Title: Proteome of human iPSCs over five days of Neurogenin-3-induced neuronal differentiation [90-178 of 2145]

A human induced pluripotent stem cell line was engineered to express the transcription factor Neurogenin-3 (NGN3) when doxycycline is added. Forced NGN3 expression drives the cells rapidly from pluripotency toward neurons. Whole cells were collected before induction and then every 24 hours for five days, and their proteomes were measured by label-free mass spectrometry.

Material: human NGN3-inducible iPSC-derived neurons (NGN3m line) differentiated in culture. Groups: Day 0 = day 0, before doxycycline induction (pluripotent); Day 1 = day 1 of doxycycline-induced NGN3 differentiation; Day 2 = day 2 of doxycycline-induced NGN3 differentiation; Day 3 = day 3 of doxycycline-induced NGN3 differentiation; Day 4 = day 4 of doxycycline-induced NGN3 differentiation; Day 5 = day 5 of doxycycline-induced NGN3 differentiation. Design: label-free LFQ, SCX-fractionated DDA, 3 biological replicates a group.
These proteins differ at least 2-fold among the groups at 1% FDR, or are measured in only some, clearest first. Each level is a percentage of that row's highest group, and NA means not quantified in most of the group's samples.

{"Gene": "FYTTD1", "Accession": "Q96QD9", "Protein name": "UAP56-interacting factor", "Day 0": 15, "Day 1": 9, "Day 2": 24, "Day 3": 32, "Day 4": 64, "Day 5": 100}
{"Gene": "PRXL2A", "Accession": "Q9BRX8", "Protein name": "Peroxiredoxin-like 2A", "Day 0": 11, "Day 1": 13, "Day 2": 23, "Day 3": 31, "Day 4": 55, "Day 5": 100}
{"Gene": "CALB1", "Accession": "P05937", "Protein name": "Calbindin", "Day 0": 70, "Day 1": 100, "Day 2": 54, "Day 3": 35, "Day 4": 21, "Day 5": 8}
{"Gene": "IQGAP2", "Accession": "Q13576", "Protein name": "Ras GTPase-activating-like protein IQGAP2", "Day 0": 100, "Day 1": 48, "Day 2": 23, "Day 3": 16, "Day 4": 11, "Day 5": 12}
{"Gene": "NDRG1", "Accession": "Q92597", "Protein name": "Protein NDRG1", "Day 0": "NA", "Day 1": 9, "Day 2": 55, "Day 3": 100, "Day 4": 74, "Day 5": 34}
{"Gene": "TK1", "Accession": "P04183", "Protein name": "Thymidine kinase, cytosolic", "Day 0": 100, "Day 1": 57, "Day 2": 32, "Day 3": 16, "Day 4": 9, "Day 5": 11}
{"Gene": "RUFY3", "Accession": "Q7L099", "Protein name": "Protein RUFY3", "Day 0": "NA", "Day 1": "NA", "Day 2": "NA", "Day 3": 5, "Day 4": 37, "Day 5": 100}
{"Gene": "VIL1", "Accession": "P09327", "Protein name": "Villin-1", "Day 0": 87, "Day 1": 100, "Day 2": 35, "Day 3": 17, "Day 4": "NA", "Day 5": 7}
{"Gene": "MICAL1", "Accession": "Q8TDZ2", "Protein name": "[F-actin]-monooxygenase MICAL1", "Day 0": 6, "Day 1": 30, "Day 2": 70, "Day 3": 88, "Day 4": 100, "Day 5": 99}
{"Gene": "FLNB", "Accession": "O75369", "Protein name": "Filamin-B", "Day 0": 93, "Day 1": 100, "Day 2": 39, "Day 3": 16, "Day 4": 32, "Day 5": 23}
{"Gene": "PDLIM1", "Accession": "O00151", "Protein name": "PDZ and LIM domain protein 1", "Day 0": 100, "Day 1": 62, "Day 2": 42, "Day 3": 26, "Day 4": 22, "Day 5": 12}
{"Gene": "PLXNA3", "Accession": "P51805", "Protein name": "Plexin-A3", "Day 0": "NA", "Day 1": "NA", "Day 2": "NA", "Day 3": 6, "Day 4": 48, "Day 5": 100}
{"Gene": "GFRA1", "Accession": "P56159", "Protein name": "GDNF family receptor alpha-1", "Day 0": "NA", "Day 1": "NA", "Day 2": "NA", "Day 3": 8, "Day 4": 42, "Day 5": 100}
{"Gene": "MACROH2A2", "Accession": "Q9P0M6", "Protein name": "Core histone macro-H2A.2", "Day 0": 12, "Day 1": 38, "Day 2": 48, "Day 3": 61, "Day 4": 74, "Day 5": 100}
{"Gene": "NIPSNAP3A", "Accession": "Q9UFN0", "Protein name": "Protein NipSnap homolog 3A", "Day 0": 9, "Day 1": 9, "Day 2": 27, "Day 3": 46, "Day 4": 75, "Day 5": 100}
{"Gene": "PDLIM3", "Accession": "Q53GG5", "Protein name": "PDZ and LIM domain protein 3", "Day 0": "NA", "Day 1": "NA", "Day 2": "NA", "Day 3": 3, "Day 4": 100, "Day 5": 94}
{"Gene": "AKR1B1", "Accession": "P15121", "Protein name": "Aldo-keto reductase family 1 member B1", "Day 0": 13, "Day 1": 59, "Day 2": 100, "Day 3": 70, "Day 4": 45, "Day 5": 31}
{"Gene": "ANK3", "Accession": "Q12955", "Protein name": "Ankyrin-3", "Day 0": 100, "Day 1": 98, "Day 2": 50, "Day 3": 23, "Day 4": 9, "Day 5": 9}
{"Gene": "CDCA2", "Accession": "Q69YH5", "Protein name": "Cell division cycle-associated protein 2", "Day 0": 100, "Day 1": 92, "Day 2": 75, "Day 3": 41, "Day 4": 7, "Day 5": "NA"}
{"Gene": "RBP1", "Accession": "P09455", "Protein name": "Retinol-binding protein 1", "Day 0": 13, "Day 1": 47, "Day 2": 91, "Day 3": 100, "Day 4": 64, "Day 5": 39}
{"Gene": "NCALD", "Accession": "P61601", "Protein name": "Neurocalcin-delta", "Day 0": "NA", "Day 1": 13, "Day 2": 58, "Day 3": 100, "Day 4": 100, "Day 5": 91}
{"Gene": "HSPA2", "Accession": "P54652", "Protein name": "Heat shock-related 70 kDa protein 2", "Day 0": 9, "Day 1": 64, "Day 2": 100, "Day 3": 56, "Day 4": 37, "Day 5": 26}
{"Gene": "NAPB", "Accession": "Q9H115", "Protein name": "Beta-soluble NSF attachment protein", "Day 0": "NA", "Day 1": 9, "Day 2": 15, "Day 3": 25, "Day 4": 74, "Day 5": 100}
{"Gene": "CYB5R1", "Accession": "Q9UHQ9", "Protein name": "NADH-cytochrome b5 reductase 1", "Day 0": 3, "Day 1": "NA", "Day 2": 4, "Day 3": 8, "Day 4": 30, "Day 5": 100}
{"Gene": "SSBP3/SSBP2", "Accession": "Q9BWW4", "Protein name": "Single-stranded DNA-binding protein 3", "Day 0": 12, "Day 1": 20, "Day 2": 24, "Day 3": 54, "Day 4": 71, "Day 5": 100}
{"Gene": "SUN1", "Accession": "O94901", "Protein name": "SUN domain-containing protein 1", "Day 0": 8, "Day 1": 8, "Day 2": 26, "Day 3": 52, "Day 4": 88, "Day 5": 100}
{"Gene": "MAP1LC3B/MAP1LC3B2", "Accession": "Q9GZQ8", "Protein name": "Microtubule-associated protein 1 light chain 3 beta", "Day 0": 13, "Day 1": 25, "Day 2": 45, "Day 3": 52, "Day 4": 87, "Day 5": 100}
{"Gene": "PLEC", "Accession": "Q15149", "Protein name": "Plectin", "Day 0": 81, "Day 1": 29, "Day 2": 15, "Day 3": 23, "Day 4": 55, "Day 5": 100}
{"Gene": "DSG2", "Accession": "Q14126", "Protein name": "Desmoglein-2", "Day 0": 100, "Day 1": 21, "Day 2": 14, "Day 3": 7, "Day 4": 5, "Day 5": 10}
{"Gene": "F11R", "Accession": "Q9Y624", "Protein name": "Junctional adhesion molecule A", "Day 0": 96, "Day 1": 100, "Day 2": 37, "Day 3": 12, "Day 4": 12, "Day 5": 5}
{"Gene": "SKA1", "Accession": "Q96BD8", "Protein name": "SKA complex subunit 1", "Day 0": 100, "Day 1": 99, "Day 2": 73, "Day 3": 47, "Day 4": 26, "Day 5": 12}
{"Gene": "PIMREG", "Accession": "Q9BSJ6", "Protein name": "Protein PIMREG", "Day 0": 15, "Day 1": 100, "Day 2": 54, "Day 3": 36, "Day 4": 4, "Day 5": "NA"}
{"Gene": "KALRN", "Accession": "O60229", "Protein name": "Kalirin", "Day 0": "NA", "Day 1": 4, "Day 2": 20, "Day 3": 35, "Day 4": 67, "Day 5": 100}
{"Gene": "DSP", "Accession": "P15924", "Protein name": "Desmoplakin", "Day 0": 100, "Day 1": 46, "Day 2": 34, "Day 3": 12, "Day 4": 8, "Day 5": 5}
{"Gene": "CRMP1", "Accession": "Q14194", "Protein name": "Dihydropyrimidinase-related protein 1", "Day 0": 18, "Day 1": 26, "Day 2": 48, "Day 3": 62, "Day 4": 93, "Day 5": 100}
{"Gene": "PMEL", "Accession": "P40967", "Protein name": "Melanocyte protein PMEL", "Day 0": "NA", "Day 1": "NA", "Day 2": "NA", "Day 3": 3, "Day 4": 57, "Day 5": 100}
{"Gene": "PBK", "Accession": "Q96KB5", "Protein name": "Lymphokine-activated killer T-cell-originated protein kinase", "Day 0": 15, "Day 1": 50, "Day 2": 100, "Day 3": 76, "Day 4": 26, "Day 5": 13}
{"Gene": "HMMR", "Accession": "O75330", "Protein name": "Hyaluronan mediated motility receptor", "Day 0": 91, "Day 1": 100, "Day 2": 71, "Day 3": 37, "Day 4": 7, "Day 5": "NA"}
{"Gene": "CADPS", "Accession": "Q9ULU8", "Protein name": "Calcium-dependent secretion activator 1", "Day 0": "NA", "Day 1": "NA", "Day 2": 8, "Day 3": 22, "Day 4": 70, "Day 5": 100}
{"Gene": "NCAM1", "Accession": "P13591", "Protein name": "Neural cell adhesion molecule 1", "Day 0": "NA", "Day 1": 13, "Day 2": 17, "Day 3": 21, "Day 4": 46, "Day 5": 100}
{"Gene": "PSAT1", "Accession": "Q9Y617", "Protein name": "Phosphoserine aminotransferase", "Day 0": 81, "Day 1": 100, "Day 2": 73, "Day 3": 40, "Day 4": 26, "Day 5": 16}
{"Gene": "CHEK1", "Accession": "O14757", "Protein name": "Serine/threonine-protein kinase Chk1", "Day 0": 100, "Day 1": 48, "Day 2": 43, "Day 3": 28, "Day 4": 8, "Day 5": "NA"}
{"Gene": "TMOD2", "Accession": "Q9NZR1", "Protein name": "Tropomodulin-2", "Day 0": "NA", "Day 1": "NA", "Day 2": 10, "Day 3": 8, "Day 4": 41, "Day 5": 100}
{"Gene": "CAMKV", "Accession": "Q8NCB2", "Protein name": "CaM kinase-like vesicle-associated protein", "Day 0": 10, "Day 1": 14, "Day 2": 34, "Day 3": 49, "Day 4": 79, "Day 5": 100}
{"Gene": "UBE2S", "Accession": "Q16763", "Protein name": "Ubiquitin-conjugating enzyme E2 S", "Day 0": 60, "Day 1": 100, "Day 2": 62, "Day 3": 40, "Day 4": 19, "Day 5": 10}
{"Gene": "CGNL1", "Accession": "Q0VF96", "Protein name": "Cingulin-like protein 1", "Day 0": 100, "Day 1": 5, "Day 2": "NA", "Day 3": "NA", "Day 4": "NA", "Day 5": "NA"}
{"Gene": "ARMCX3", "Accession": "Q9UH62", "Protein name": "Armadillo repeat-containing X-linked protein 3", "Day 0": 5, "Day 1": 24, "Day 2": 25, "Day 3": 39, "Day 4": 50, "Day 5": 100}
{"Gene": "HP1BP3", "Accession": "Q5SSJ5", "Protein name": "Heterochromatin protein 1-binding protein 3", "Day 0": 17, "Day 1": 17, "Day 2": 28, "Day 3": 45, "Day 4": 74, "Day 5": 100}
{"Gene": "HMOX1", "Accession": "P09601", "Protein name": "Heme oxygenase 1", "Day 0": 55, "Day 1": 17, "Day 2": 18, "Day 3": 11, "Day 4": 54, "Day 5": 100}
{"Gene": "ATAD2B", "Accession": "Q9ULI0", "Protein name": "ATPase family AAA domain-containing protein 2B", "Day 0": 9, "Day 1": 8, "Day 2": 12, "Day 3": 17, "Day 4": 41, "Day 5": 100}
{"Gene": "KCTD12", "Accession": "Q96CX2", "Protein name": "BTB/POZ domain-containing protein KCTD12", "Day 0": "NA", "Day 1": 6, "Day 2": 58, "Day 3": 100, "Day 4": 63, "Day 5": 39}
{"Gene": "DNM1", "Accession": "Q05193", "Protein name": "Dynamin-1", "Day 0": "NA", "Day 1": "NA", "Day 2": 9, "Day 3": 20, "Day 4": 47, "Day 5": 100}
{"Gene": "SALL4", "Accession": "Q9UJQ4", "Protein name": "Sal-like protein 4", "Day 0": 100, "Day 1": 85, "Day 2": 38, "Day 3": 25, "Day 4": 20, "Day 5": 11}
{"Gene": "LRRFIP1", "Accession": "Q32MZ4", "Protein name": "Leucine-rich repeat flightless-interacting protein 1", "Day 0": 91, "Day 1": 100, "Day 2": 85, "Day 3": 68, "Day 4": 30, "Day 5": 9}
{"Gene": "C5orf22", "Accession": "Q49AR2", "Protein name": "UPF0489 protein C5orf22", "Day 0": 76, "Day 1": 100, "Day 2": 100, "Day 3": 66, "Day 4": 38, "Day 5": 9}
{"Gene": "NOL4L", "Accession": "Q96MY1", "Protein name": "Nucleolar protein 4-like", "Day 0": 6, "Day 1": "NA", "Day 2": "NA", "Day 3": 14, "Day 4": 58, "Day 5": 100}
{"Gene": "VAT1L", "Accession": "Q9HCJ6", "Protein name": "Synaptic vesicle membrane protein VAT-1 homolog-like", "Day 0": 100, "Day 1": 35, "Day 2": 11, "Day 3": "NA", "Day 4": 2, "Day 5": 16}
{"Gene": "TPX2", "Accession": "Q9ULW0", "Protein name": "Targeting protein for Xklp2", "Day 0": 100, "Day 1": 98, "Day 2": 90, "Day 3": 57, "Day 4": 23, "Day 5": 16}
{"Gene": "NASP", "Accession": "P49321", "Protein name": "Nuclear autoantigenic sperm protein", "Day 0": 94, "Day 1": 100, "Day 2": 92, "Day 3": 73, "Day 4": 46, "Day 5": 19}
{"Gene": "LMCD1", "Accession": "Q9NZU5", "Protein name": "LIM and cysteine-rich domains protein 1", "Day 0": 30, "Day 1": 100, "Day 2": 81, "Day 3": 53, "Day 4": 30, "Day 5": 10}
{"Gene": "CD47", "Accession": "Q08722", "Protein name": "Leukocyte surface antigen CD47", "Day 0": "NA", "Day 1": "NA", "Day 2": 14, "Day 3": 8, "Day 4": 43, "Day 5": 100}
{"Gene": "BAIAP2L1", "Accession": "Q9UHR4", "Protein name": "BAR/IMD domain-containing adapter protein 2-like 1", "Day 0": 32, "Day 1": 100, "Day 2": 85, "Day 3": 9, "Day 4": 7, "Day 5": "NA"}
{"Gene": "LNPK", "Accession": "Q9C0E8", "Protein name": "Endoplasmic reticulum junction formation protein lunapark", "Day 0": "NA", "Day 1": 10, "Day 2": 24, "Day 3": 37, "Day 4": 62, "Day 5": 100}
{"Gene": "VCL", "Accession": "P18206", "Protein name": "Vinculin", "Day 0": 100, "Day 1": 84, "Day 2": 57, "Day 3": 42, "Day 4": 32, "Day 5": 19}
{"Gene": "LGALS1", "Accession": "P09382", "Protein name": "Galectin-1", "Day 0": 15, "Day 1": 19, "Day 2": 40, "Day 3": 77, "Day 4": 100, "Day 5": 80}
{"Gene": "RTN4", "Accession": "Q9NQC3", "Protein name": "Reticulon-4", "Day 0": 16, "Day 1": 20, "Day 2": 23, "Day 3": 26, "Day 4": 46, "Day 5": 100}
{"Gene": "ITGB5", "Accession": "P18084", "Protein name": "Integrin beta-5", "Day 0": 100, "Day 1": 24, "Day 2": "NA", "Day 3": "NA", "Day 4": 6, "Day 5": "NA"}
{"Gene": "HPCA", "Accession": "P84074", "Protein name": "Neuron-specific calcium-binding protein hippocalcin", "Day 0": "NA", "Day 1": 12, "Day 2": 36, "Day 3": 76, "Day 4": 100, "Day 5": 92}
{"Gene": "GPC6", "Accession": "Q9Y625", "Protein name": "Glypican-6", "Day 0": "NA", "Day 1": 7, "Day 2": 9, "Day 3": 18, "Day 4": 43, "Day 5": 100}
{"Gene": "NUMBL", "Accession": "Q9Y6R0", "Protein name": "Numb-like protein", "Day 0": 12, "Day 1": 81, "Day 2": 100, "Day 3": 69, "Day 4": 88, "Day 5": 78}
{"Gene": "PAWR", "Accession": "Q96IZ0", "Protein name": "PRKC apoptosis WT1 regulator protein", "Day 0": 100, "Day 1": 63, "Day 2": 48, "Day 3": 20, "Day 4": 10, "Day 5": "NA"}
{"Gene": "ATM", "Accession": "Q13315", "Protein name": "Serine-protein kinase ATM", "Day 0": 15, "Day 1": 55, "Day 2": 75, "Day 3": 100, "Day 4": 94, "Day 5": 62}
{"Gene": "NRP2", "Accession": "O60462", "Protein name": "Neuropilin-2", "Day 0": "NA", "Day 1": "NA", "Day 2": "NA", "Day 3": 6, "Day 4": 55, "Day 5": 100}
{"Gene": "GAA", "Accession": "P10253", "Protein name": "Lysosomal alpha-glucosidase", "Day 0": 12, "Day 1": 11, "Day 2": 20, "Day 3": 44, "Day 4": 59, "Day 5": 100}
{"Gene": "LIG1", "Accession": "P18858", "Protein name": "DNA ligase 1", "Day 0": 84, "Day 1": 100, "Day 2": 93, "Day 3": 67, "Day 4": 28, "Day 5": 11}
{"Gene": "PPP1R9B", "Accession": "Q96SB3", "Protein name": "Neurabin-2", "Day 0": "NA", "Day 1": 15, "Day 2": 35, "Day 3": 46, "Day 4": 64, "Day 5": 100}
{"Gene": "FABP3", "Accession": "P05413", "Protein name": "Fatty acid-binding protein, heart", "Day 0": 15, "Day 1": 29, "Day 2": 59, "Day 3": 70, "Day 4": 100, "Day 5": 64}
{"Gene": "NNT", "Accession": "Q13423", "Protein name": "NAD(P) transhydrogenase, mitochondrial", "Day 0": 18, "Day 1": 17, "Day 2": 33, "Day 3": 50, "Day 4": 68, "Day 5": 100}
{"Gene": "NES", "Accession": "P48681", "Protein name": "Nestin", "Day 0": 21, "Day 1": 92, "Day 2": 100, "Day 3": 71, "Day 4": 45, "Day 5": 38}
{"Gene": "FABP5", "Accession": "Q01469", "Protein name": "Fatty acid-binding protein 5", "Day 0": 63, "Day 1": 100, "Day 2": 87, "Day 3": 67, "Day 4": 46, "Day 5": 18}
{"Gene": "KIF5C", "Accession": "O60282", "Protein name": "Kinesin heavy chain isoform 5C", "Day 0": 19, "Day 1": 24, "Day 2": 29, "Day 3": 33, "Day 4": 65, "Day 5": 100}
{"Gene": "ARL8A", "Accession": "Q96BM9", "Protein name": "ADP-ribosylation factor-like protein 8A", "Day 0": 13, "Day 1": 26, "Day 2": 29, "Day 3": 35, "Day 4": 64, "Day 5": 100}
{"Gene": "GNG8", "Accession": "Q9UK08", "Protein name": "Guanine nucleotide-binding protein G(I)/G(S)/G(O) subunit gamma-8", "Day 0": "NA", "Day 1": "NA", "Day 2": "NA", "Day 3": 9, "Day 4": 41, "Day 5": 100}
{"Gene": "SNX18", "Accession": "Q96RF0", "Protein name": "Sorting nexin-18", "Day 0": 8, "Day 1": "NA", "Day 2": 18, "Day 3": 22, "Day 4": 55, "Day 5": 100}
{"Gene": "CD2AP", "Accession": "Q9Y5K6", "Protein name": "CD2-associated protein", "Day 0": 100, "Day 1": 92, "Day 2": 65, "Day 3": 35, "Day 4": 23, "Day 5": 17}
{"Gene": "CD81", "Accession": "P60033", "Protein name": "CD81 antigen", "Day 0": 17, "Day 1": 15, "Day 2": 28, "Day 3": 39, "Day 4": 62, "Day 5": 100}
{"Gene": "FSTL1", "Accession": "Q12841", "Protein name": "Follistatin-related protein 1", "Day 0": 71, "Day 1": 68, "Day 2": 36, "Day 3": 15, "Day 4": 47, "Day 5": 100}
{"Gene": "GJA1", "Accession": "P17302", "Protein name": "Gap junction alpha-1 protein", "Day 0": 100, "Day 1": 43, "Day 2": 8, "Day 3": 12, "Day 4": 14, "Day 5": 8}
{"Gene": "CSRP2", "Accession": "Q16527", "Protein name": "Cysteine and glycine-rich protein 2", "Day 0": 30, "Day 1": 100, "Day 2": 61, "Day 3": 24, "Day 4": 21, "Day 5": 13}